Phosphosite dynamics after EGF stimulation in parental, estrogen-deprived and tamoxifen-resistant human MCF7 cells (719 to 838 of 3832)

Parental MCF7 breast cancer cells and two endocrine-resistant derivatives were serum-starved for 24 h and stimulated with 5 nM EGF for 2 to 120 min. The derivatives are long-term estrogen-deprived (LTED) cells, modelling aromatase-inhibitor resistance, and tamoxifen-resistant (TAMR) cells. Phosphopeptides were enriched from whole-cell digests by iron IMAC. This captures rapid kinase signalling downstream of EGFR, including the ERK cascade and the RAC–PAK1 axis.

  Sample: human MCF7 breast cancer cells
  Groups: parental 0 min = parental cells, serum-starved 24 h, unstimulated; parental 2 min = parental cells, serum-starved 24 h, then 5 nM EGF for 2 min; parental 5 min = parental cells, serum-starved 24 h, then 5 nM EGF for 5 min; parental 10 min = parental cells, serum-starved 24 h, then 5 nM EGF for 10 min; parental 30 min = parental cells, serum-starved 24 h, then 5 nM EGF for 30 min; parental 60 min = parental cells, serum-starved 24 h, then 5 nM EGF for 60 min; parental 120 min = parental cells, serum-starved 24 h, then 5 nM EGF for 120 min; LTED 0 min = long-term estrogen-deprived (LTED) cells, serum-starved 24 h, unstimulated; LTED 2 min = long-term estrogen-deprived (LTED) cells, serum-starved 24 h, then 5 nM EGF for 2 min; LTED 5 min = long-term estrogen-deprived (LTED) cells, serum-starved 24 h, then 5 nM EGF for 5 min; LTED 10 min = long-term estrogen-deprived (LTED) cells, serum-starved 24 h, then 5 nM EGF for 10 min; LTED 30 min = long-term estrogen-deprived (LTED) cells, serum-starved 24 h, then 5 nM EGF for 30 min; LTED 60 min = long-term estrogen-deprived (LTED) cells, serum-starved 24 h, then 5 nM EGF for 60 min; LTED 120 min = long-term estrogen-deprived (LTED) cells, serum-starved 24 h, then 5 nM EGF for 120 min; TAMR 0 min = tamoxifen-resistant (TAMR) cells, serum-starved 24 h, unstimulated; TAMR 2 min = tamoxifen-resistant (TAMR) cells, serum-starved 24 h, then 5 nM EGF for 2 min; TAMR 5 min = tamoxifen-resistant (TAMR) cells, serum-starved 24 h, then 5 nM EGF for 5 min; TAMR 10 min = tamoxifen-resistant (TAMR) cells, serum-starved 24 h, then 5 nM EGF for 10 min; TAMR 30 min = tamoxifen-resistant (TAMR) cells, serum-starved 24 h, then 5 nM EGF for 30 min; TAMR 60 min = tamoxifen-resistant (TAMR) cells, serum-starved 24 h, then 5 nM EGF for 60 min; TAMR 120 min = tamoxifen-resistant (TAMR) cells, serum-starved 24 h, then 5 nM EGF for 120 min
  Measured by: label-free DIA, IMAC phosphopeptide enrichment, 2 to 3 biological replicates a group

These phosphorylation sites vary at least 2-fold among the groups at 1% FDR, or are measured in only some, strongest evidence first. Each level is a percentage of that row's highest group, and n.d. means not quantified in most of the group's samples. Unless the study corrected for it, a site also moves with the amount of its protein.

gene,residue,protein_id,protein_name,parental 0 min,parental 2 min,parental 5 min,parental 10 min,parental 30 min,parental 60 min,parental 120 min,LTED 0 min,LTED 2 min,LTED 5 min,LTED 10 min,LTED 30 min,LTED 60 min,LTED 120 min,TAMR 0 min,TAMR 2 min,TAMR 5 min,TAMR 10 min,TAMR 30 min,TAMR 60 min,TAMR 120 min
MARF1,S760,Q9Y4F3,Meiosis regulator and mRNA stability factor 1,84,100,79,81,78,76,79,56,66,49,38,60,57,52,21,n.d.,9,n.d.,23,24,36
FAM117B,S307,Q6P1L5,Protein FAM117B,97,70,60,87,71,90,100,56,41,49,35,54,49,40,7,19,10,13,16,17,21
SLX4,S1044,Q8IY92,Structure-specific endonuclease subunit SLX4,46,44,45,38,40,46,47,100,73,85,80,87,81,80,22,21,25,n.d.,20,15,19
CDC42EP1,T34,Q00587,Cdc42 effector protein 1,9,n.d.,16,6,7,10,8,10,29,30,24,9,12,9,28,77,100,67,53,37,35
TNKS1BP1,S228,Q9C0C2,182 kDa tankyrase-1-binding protein,11,11,33,45,54,18,9,5,5,29,70,46,50,14,5,26,24,84,100,82,10
CHCHD3,S58,Q9NX63,MICOS complex subunit MIC19,21,n.d.,14,16,14,n.d.,n.d.,23,22,21,18,20,21,19,100,67,62,63,67,83,74
HMGCS1,S4,Q01581,"Hydroxymethylglutaryl-CoA synthase, cytoplasmic",17,20,20,17,16,20,22,92,89,69,100,83,82,79,15,15,16,11,16,17,17
SLC16A1,S461,P53985,Monocarboxylate transporter 1,75,63,76,85,84,96,100,20,11,19,10,16,15,10,35,57,56,52,48,51,58
LRATD1,S38,Q96KN4,Protein LRATD1,8,n.d.,n.d.,n.d.,n.d.,11,n.d.,n.d.,n.d.,n.d.,10,n.d.,10,n.d.,70,100,55,81,72,83,75
BCL10,S138,O95999,B-cell lymphoma/leukemia 10,24,23,12,27,28,26,25,17,21,23,26,29,23,26,75,83,90,89,97,100,81
EPHA1,S910,P21709,Ephrin type-A receptor 1,30,33,17,36,100,47,42,16,n.d.,11,13,36,n.d.,19,6,n.d.,6,n.d.,n.d.,12,11
MYOF,S1915,Q9NZM1,Myoferlin,100,93,83,82,92,92,86,61,58,57,56,56,61,50,9,31,29,25,27,29,22
TANC2,S1560,Q9HCD6,Protein TANC2,69,89,76,87,100,94,61,29,40,29,38,27,36,44,27,11,21,13,16,19,19
SPICE1,S760 and/or S764,Q8N0Z3,Spindle and centriole-associated protein 1,9,22,44,56,21,12,14,20,52,64,64,100,45,30,4,10,27,23,9,6,4
ERF,S185,P50548,ETS domain-containing transcription factor ERF,n.d.,10,41,44,8,n.d.,n.d.,n.d.,30,67,73,32,30,18,n.d.,47,93,100,63,34,17
KANK2,S375,Q63ZY3,KN motif and ankyrin repeat domain-containing protein 2,100,91,86,74,81,93,89,63,62,59,55,52,65,69,14,17,11,10,8,13,12
SLC20A1,S335,Q8WUM9,Sodium-dependent phosphate transporter 1,13,4,64,59,36,32,29,26,46,86,100,54,85,54,n.d.,9,43,20,21,29,4
CDR2L,S318,Q86X02,Cerebellar degeneration-related protein 2-like,n.d.,n.d.,n.d.,n.d.,n.d.,n.d.,n.d.,10,n.d.,12,14,11,n.d.,9,81,91,100,92,89,90,69
AKAP5,S178,P24588,A-kinase anchor protein 5,12,3,14,3,11,18,3,79,76,70,100,79,75,19,23,5,9,17,20,29,14
AGFG1,S181,P52594,Arf-GAP domain and FG repeat-containing protein 1,96,96,83,84,76,100,82,30,32,29,26,28,26,30,16,11,8,13,11,12,11
GEMIN5,S757,Q8TEQ6,Gem-associated protein 5,16,18,13,16,14,18,12,11,7,6,4,4,6,5,27,92,100,14,8,7,10
MYC,S77,P01106,Myc proto-oncogene protein,66,58,59,76,74,89,58,53,46,67,61,72,96,100,n.d.,6,22,18,16,11,15
LYSMD2,S5,Q8IV50,LysM and putative peptidoglycan-binding domain-containing protein 2,16,19,14,11,14,14,15,81,99,84,66,72,68,100,n.d.,n.d.,n.d.,n.d.,n.d.,n.d.,n.d.
ACIN1,S208,Q9UKV3,Apoptotic chromatin condensation inducer in the nucleus,2,13,23,30,53,33,36,24,24,26,41,68,53,44,28,42,40,50,91,100,63
MYC,S308,P01106,Myc proto-oncogene protein,32,40,47,56,47,56,40,41,43,56,90,48,100,89,4,10,27,14,15,13,10
DDX27,S48,Q96GQ7,Probable ATP-dependent RNA helicase DDX27,71,60,57,67,59,59,70,99,94,86,87,79,70,100,18,24,29,13,19,14,14
MYC,T73,P01106,Myc proto-oncogene protein,66,58,59,76,77,89,58,53,46,67,61,72,96,100,n.d.,6,22,18,16,11,15
CNNM3,S673,Q8NE01,Metal transporter CNNM3,13,13,11,15,15,13,16,89,100,64,98,74,95,97,12,10,n.d.,12,13,12,14
PTPN13,S345,Q12923,Tyrosine-protein phosphatase non-receptor type 13,20,25,29,21,21,22,21,87,90,92,90,74,100,96,28,34,41,34,41,38,45
APBB2,S160,Q92870,Amyloid beta precursor protein binding family B member 2,27,53,75,37,38,38,33,42,79,100,69,59,54,40,10,12,16,14,14,12,13
GIGYF2,S26,Q6Y7W6,GRB10-interacting GYF protein 2,15,29,77,70,25,22,21,25,51,92,100,75,57,29,8,28,51,45,32,27,15
GIGYF2,S30,Q6Y7W6,GRB10-interacting GYF protein 2,15,29,77,70,25,22,22,25,51,92,100,75,57,29,8,28,51,45,32,27,15
C1orf226,S198,A1L170,Uncharacterized protein C1orf226,79,42,36,72,67,100,78,10,6,7,6,9,10,9,n.d.,n.d.,n.d.,n.d.,n.d.,n.d.,n.d.
BOD1L1,S2954,Q8NFC6,Biorientation of chromosomes in cell division protein 1-like 1,19,20,39,45,75,39,39,35,40,61,24,100,94,71,30,15,1,n.d.,94,87,43
ANK3,S4229,Q12955,Ankyrin-3,47,46,39,30,28,26,35,100,85,73,78,75,65,55,11,24,15,13,9,n.d.,8
SLC20A2,S316,Q08357,Sodium-dependent phosphate transporter 2,n.d.,n.d.,13,12,6,3,n.d.,12,19,31,20,15,22,10,28,100,63,52,31,31,25
TRPM7,S101,Q96QT4,Transient receptor potential cation channel subfamily M member 7,14,15,16,16,15,17,14,100,85,92,90,88,94,93,16,n.d.,n.d.,n.d.,n.d.,n.d.,14
FLNA,S1459,P21333,Filamin-A,18,18,17,16,19,10,9,67,76,57,97,84,100,73,62,67,64,58,69,73,75
PCM1,S93,Q15154,Pericentriolar material 1 protein,9,n.d.,n.d.,21,n.d.,6,n.d.,n.d.,6,13,20,8,11,6,49,100,71,77,41,30,27
HECW2,S1042,Q9P2P5,E3 ubiquitin-protein ligase HECW2,50,61,100,53,98,72,82,29,29,48,39,30,34,35,5,n.d.,n.d.,7,7,5,5
PROSER2,S179,Q86WR7,Proline and serine-rich protein 2,16,12,15,14,14,22,22,36,68,54,69,59,48,79,100,77,88,88,87,75,82
LRCH4,S313,O75427,Leucine-rich repeat and calponin homology domain-containing protein 4,15,18,14,17,22,14,17,75,89,89,100,94,89,73,18,26,31,20,22,23,20
TBC1D1,S237,Q86TI0,TBC1 domain family member 1,31,29,26,27,29,29,29,55,51,44,46,44,48,50,100,99,95,92,96,96,90
SEMA4B,S830,Q9NPR2,Semaphorin-4B,38,74,98,75,54,49,38,50,79,88,100,75,69,67,15,36,48,27,30,26,17
HYCC2,S430,Q8IXS8,Hyccin 2,22,23,29,25,25,26,19,62,76,97,81,75,83,68,83,92,100,94,93,86,77
METTL1,S27,Q9UBP6,tRNA (guanine-N(7)-)-methyltransferase,n.d.,6,24,22,6,4,5,8,16,70,55,28,18,7,11,28,51,100,45,31,15
NOM1,S280,Q5C9Z4,Nucleolar MIF4G domain-containing protein 1,80,100,74,84,81,79,83,27,18,19,21,17,16,19,67,47,44,48,44,44,56
PREX1,S1272,Q8TCU6,"Phosphatidylinositol 3,4,5-trisphosphate-dependent Rac exchanger 1 protein",7,7,7,7,6,6,6,61,50,57,69,88,85,58,66,10,93,100,85,80,78
MLPH,S201,Q9BV36,Melanophilin,88,81,61,74,97,96,100,52,51,39,32,40,50,58,22,18,13,11,18,15,35
C1orf226,S47,A1L170,Uncharacterized protein C1orf226,90,45,34,48,67,95,100,n.d.,n.d.,7,12,4,13,12,n.d.,n.d.,n.d.,n.d.,n.d.,n.d.,4
FKBP15,S1012,Q5T1M5,FK506-binding protein 15,13,16,19,28,49,49,35,23,23,24,31,64,79,90,14,21,25,28,75,100,72
CUL9,S1457,Q8IWT3,Cullin-9,54,49,48,42,48,53,56,77,79,71,78,71,80,100,21,19,24,18,25,23,27
GLCCI1,S303,Q86VQ1,Glucocorticoid-induced transcript 1 protein,21,21,18,19,12,19,18,91,100,96,96,91,96,95,6,n.d.,n.d.,n.d.,7,8,6
TVP23B,S6,Q9NYZ1,Golgi apparatus membrane protein TVP23 homolog B,27,38,33,35,29,36,34,17,16,13,14,12,15,14,87,80,72,88,86,96,100
CFL1,S41,P23528,Cofilin-1,31,29,28,27,31,24,26,25,26,25,22,28,28,28,100,86,67,81,82,99,88
RIN1,S351,Q13671,Ras and Rab interactor 1,92,83,72,77,70,100,82,20,6,n.d.,n.d.,n.d.,n.d.,10,n.d.,9,n.d.,n.d.,6,n.d.,7
EVL,S354,Q9UI08,Ena/VASP-like protein,16,15,26,38,33,28,24,13,19,25,26,48,100,20,3,n.d.,6,6,n.d.,n.d.,3
OCLN,S369,Q16625,Occludin,13,n.d.,33,12,11,14,14,44,63,82,56,59,57,46,46,100,97,84,61,47,44
AIFM1,S268,O95831,"Apoptosis-inducing factor 1, mitochondrial",29,30,23,25,24,29,27,76,82,80,61,79,67,67,100,91,92,79,88,85,95
MISP,S543,Q8IVT2,Mitotic interactor and substrate of PLK1,14,11,8,7,11,9,12,23,18,16,10,29,11,15,100,100,65,89,77,79,63
DLGAP5,S332,Q15398,Disks large-associated protein 5,n.d.,n.d.,31,15,n.d.,n.d.,n.d.,19,22,68,100,33,31,16,n.d.,8,28,33,12,n.d.,n.d.
CDK16,S119,Q00536,Cyclin-dependent kinase 16,23,33,35,27,28,28,26,68,65,64,68,58,66,76,96,90,73,89,89,100,81
LYSMD1,S99,Q96S90,LysM and putative peptidoglycan-binding domain-containing protein 1,96,94,97,88,100,85,94,25,29,26,21,26,27,35,88,85,89,75,84,77,84
NSFL1C,S140,Q9UNZ2,NSFL1 cofactor p47,44,41,36,36,42,38,40,85,85,76,98,93,90,100,20,19,17,19,19,22,17
OCIAD1,S108,Q9NX40,OCIA domain-containing protein 1,80,73,65,62,71,65,59,100,95,85,80,87,86,100,25,29,26,22,18,22,19
TEX2,S295,Q8IWB9,Testis-expressed protein 2,27,21,40,29,24,24,27,20,18,19,22,18,21,26,73,93,100,82,65,57,61
PPM1J,S76,Q5JR12,Protein phosphatase 1J,82,83,57,69,66,100,68,15,15,14,15,13,15,n.d.,12,11,7,10,9,12,30
HDGFL2,S664,Q7Z4V5,Hepatoma-derived growth factor-related protein 2,6,20,17,11,57,52,31,41,38,44,56,79,100,88,8,29,29,33,82,82,59
CDK18,S132,Q07002,Cyclin-dependent kinase 18,79,76,70,67,74,73,84,33,29,29,27,25,24,29,91,77,96,83,86,92,100
RECQL4,S27,O94761,ATP-dependent DNA helicase Q4,28,20,46,63,22,19,21,9,10,53,75,26,18,10,12,42,100,89,46,32,13
MPHOSPH9,S994,Q99550,M-phase phosphoprotein 9,15,12,26,59,24,20,14,58,42,66,75,100,94,42,n.d.,n.d.,16,16,n.d.,11,n.d.
MGA,S1195,Q8IWI9,MAX gene-associated protein,n.d.,n.d.,7,n.d.,n.d.,n.d.,2,n.d.,n.d.,5,65,n.d.,n.d.,2,n.d.,14,100,n.d.,n.d.,n.d.,2
SYTL1,S392,Q8IYJ3,Synaptotagmin-like protein 1,37,25,25,30,30,31,28,65,60,67,59,92,85,100,15,11,14,15,21,12,30
NDRG2,T330,Q9UN36,Protein NDRG2,23,7,8,8,n.d.,9,9,74,38,38,100,79,88,34,9,16,9,9,n.d.,4,5
PRRC2A,S1120,P48634,Protein PRRC2A,34,49,20,20,15,21,28,19,17,20,11,13,8,9,100,50,37,32,22,25,29
SH3KBP1,S230,Q96B97,SH3 domain-containing kinase-binding protein 1,17,20,22,18,17,17,18,76,88,100,66,82,63,80,47,55,49,55,50,46,49
SASH1,S813,O94885,SAM and SH3 domain-containing protein 1,19,17,n.d.,n.d.,12,n.d.,12,67,64,64,60,68,63,60,100,80,85,57,69,70,90
GPSM2,S408,P81274,G-protein-signaling modulator 2,90,100,94,87,98,96,70,48,48,43,49,46,42,52,14,10,17,13,12,14,13
TASOR2,S675,Q5VWN6,Protein TASOR 2,10,8,43,47,8,15,12,20,32,80,100,57,38,25,18,84,62,92,45,32,6
UBE2O,S515,Q9C0C9,(E3-independent) E2 ubiquitin-conjugating enzyme,31,16,20,21,27,32,35,27,22,18,18,21,20,30,62,100,90,67,50,47,61
ZNF608,S421,Q9ULD9,Zinc finger protein 608,89,100,92,86,88,85,76,23,20,n.d.,n.d.,25,20,22,17,9,17,22,n.d.,17,9
XPO1,S1055,O14980,Exportin-1,10,17,24,27,20,17,20,11,10,17,33,32,24,16,39,65,88,100,49,45,43
BRI3BP,S248,Q8WY22,BRI3-binding protein,20,17,20,19,20,21,19,86,78,73,80,71,86,100,23,22,26,23,27,26,21
EEF2,S502,P13639,Elongation factor 2,26,23,24,23,25,24,24,22,21,26,24,25,27,30,99,77,63,81,85,100,81
ADAM17,S791,P78536,Disintegrin and metalloproteinase domain-containing protein 17,94,71,85,85,100,97,94,34,32,30,31,35,34,34,33,16,11,21,25,25,31
FAM117A,S428,Q9C073,Protein FAM117A,94,92,100,77,92,85,93,67,70,73,67,67,68,83,34,20,20,19,21,30,37
TNKS1BP1,S1385,Q9C0C2,182 kDa tankyrase-1-binding protein,40,50,66,75,69,50,42,11,15,38,53,58,50,35,40,59,100,96,100,74,42
RFX7,S418,Q2KHR2,DNA-binding protein RFX7,28,26,34,44,29,55,36,50,67,73,100,63,63,71,n.d.,13,41,21,11,5,8
ERC1,S191,Q8IUD2,ELKS/Rab6-interacting/CAST family member 1,100,83,80,77,86,81,86,41,41,35,39,33,37,39,28,27,34,23,27,27,30
ERC1,S17,Q8IUD2,ELKS/Rab6-interacting/CAST family member 1,63,86,59,32,45,66,100,20,29,18,7,10,14,15,19,3,n.d.,2,n.d.,n.d.,n.d.
CD274,S283,Q9NZQ7,Programmed cell death 1 ligand 1,n.d.,n.d.,n.d.,13,n.d.,19,n.d.,29,28,22,24,25,26,24,100,75,63,85,87,85,90
PPIP5K2,S1006,O43314,Inositol hexakisphosphate and diphosphoinositol-pentakisphosphate kinase 2,36,22,14,11,17,23,35,82,61,29,13,22,37,56,100,44,18,24,17,47,81
RALGPS2,S37,Q86X27,Ras-specific guanine nucleotide-releasing factor RalGPS2,68,67,67,70,85,83,74,85,69,71,87,77,89,100,14,14,19,11,21,12,16
PDE8A,S457,O60658,"High affinity cAMP-specific and IBMX-insensitive 3',5'-cyclic phosphodiesterase 8A",10,21,16,23,18,9,5,92,100,93,80,94,91,79,72,53,66,53,59,43,42
NCOR2,T1383,Q9Y618,Nuclear receptor corepressor 2,93,84,100,74,85,89,81,6,4,21,10,3,5,23,64,45,37,57,37,25,57
VPS13D,S1138,Q5THJ4,Intermembrane lipid transfer protein VPS13D,17,22,26,30,27,28,23,62,63,50,50,70,83,77,96,42,77,100,88,87,95
LAD1,S356,O00515,Ladinin-1,15,17,61,77,63,17,4,26,34,73,89,30,42,33,4,39,95,100,68,36,14
ADD1,S726,P35611,Alpha-adducin,46,49,45,45,51,47,49,99,96,90,74,92,100,95,32,29,32,22,24,17,24
IMMT,S388,Q16891,MICOS complex subunit MIC60,16,18,20,16,18,13,n.d.,n.d.,n.d.,15,n.d.,17,19,n.d.,100,64,48,82,78,93,86
ABCC4,T646,O15439,ATP-binding cassette sub-family C member 4,n.d.,n.d.,5,21,n.d.,20,13,3,7,6,18,13,n.d.,n.d.,65,63,94,100,67,65,53
RPS27A,S65,P62979,Ubiquitin-ribosomal protein eS31 fusion protein,16,15,15,14,13,16,11,100,97,84,74,87,97,90,20,29,11,19,21,22,27
ZNF275,S91,Q9NSD4,Zinc finger protein 275,11,10,15,16,19,11,8,98,88,100,98,89,84,90,47,40,63,41,54,46,47
FARP1,S433,Q9Y4F1,"FERM, ARHGEF and pleckstrin domain-containing protein 1",17,21,19,15,23,22,21,87,100,84,96,87,77,93,20,27,12,14,16,19,19
TMEM192,S11 and/or T15 and/or S17,Q8IY95,Transmembrane protein 192,70,72,71,62,75,100,75,15,14,11,7,12,10,13,46,58,39,43,41,36,44
ZNF280C,S80,Q8ND82,Zinc finger protein 280C,24,26,51,72,46,30,24,24,27,54,88,63,42,25,23,50,100,96,75,46,34
PLPP6,S61 and/or S63,Q8IY26,Polyisoprenoid diphosphate/phosphate phosphohydrolase PLPP6,n.d.,24,26,13,20,13,n.d.,51,59,100,62,87,68,65,9,12,10,10,n.d.,10,7
DDX10,S831,Q13206,Probable ATP-dependent RNA helicase DDX10,5,5,38,34,11,6,4,2,4,22,31,22,11,6,4,54,100,51,58,32,8
GIGYF1,S638,O75420,GRB10-interacting GYF protein 1,14,18,41,33,11,15,16,28,22,36,28,26,21,16,75,89,100,86,66,45,49
NEMF,S936,O60524,Ribosome quality control complex subunit NEMF,n.d.,11,14,54,45,25,11,17,14,27,63,74,66,41,n.d.,19,45,41,100,68,13
NBEA,S2575,Q8NFP9,Neurobeachin,n.d.,n.d.,15,9,n.d.,n.d.,n.d.,3,19,83,100,28,48,7,n.d.,3,44,24,5,2,1
KIAA1217,T470,Q5T5P2,Sickle tail protein homolog,71,48,53,99,87,97,100,1,1,12,8,5,5,n.d.,8,4,25,12,11,24,15
MECP2,S229,P51608,Methyl-CpG-binding protein 2,23,24,22,20,22,24,24,100,95,96,85,91,91,85,61,46,51,45,44,48,50
POLR1F,S304,Q3B726,DNA-directed RNA polymerase I subunit RPA43,12,15,8,2,4,10,13,91,100,63,50,65,71,95,n.d.,7,n.d.,n.d.,n.d.,n.d.,n.d.
NRBP1,S2,Q9UHY1,Nuclear receptor-binding protein,88,100,63,62,70,61,64,22,24,20,18,21,21,24,21,17,15,15,13,16,16
ARHGAP5,S1176,Q13017,Rho GTPase-activating protein 5,4,4,14,22,20,17,11,37,34,53,59,58,98,100,26,41,48,52,54,88,23
GOLM2,S366,Q6P4E1,Protein GOLM2,20,20,18,18,20,21,19,76,76,75,74,79,72,76,100,85,93,82,85,93,99
ARHGAP5,S1173,Q13017,Rho GTPase-activating protein 5,4,4,14,22,20,17,11,37,34,53,59,58,98,100,26,41,48,52,54,77,23
ATG9A,S735,Q7Z3C6,Autophagy-related protein 9A,72,70,64,68,70,61,71,22,23,27,22,21,18,20,100,94,72,81,71,78,88
BOLA1,S81,Q9Y3E2,BolA-like protein 1,96,100,83,79,96,90,92,45,40,37,26,35,34,44,24,19,26,21,19,19,23
CDV3,S107,Q9UKY7,Protein CDV3 homolog,82,100,91,81,83,94,89,63,61,58,59,65,59,52,24,22,19,21,21,20,19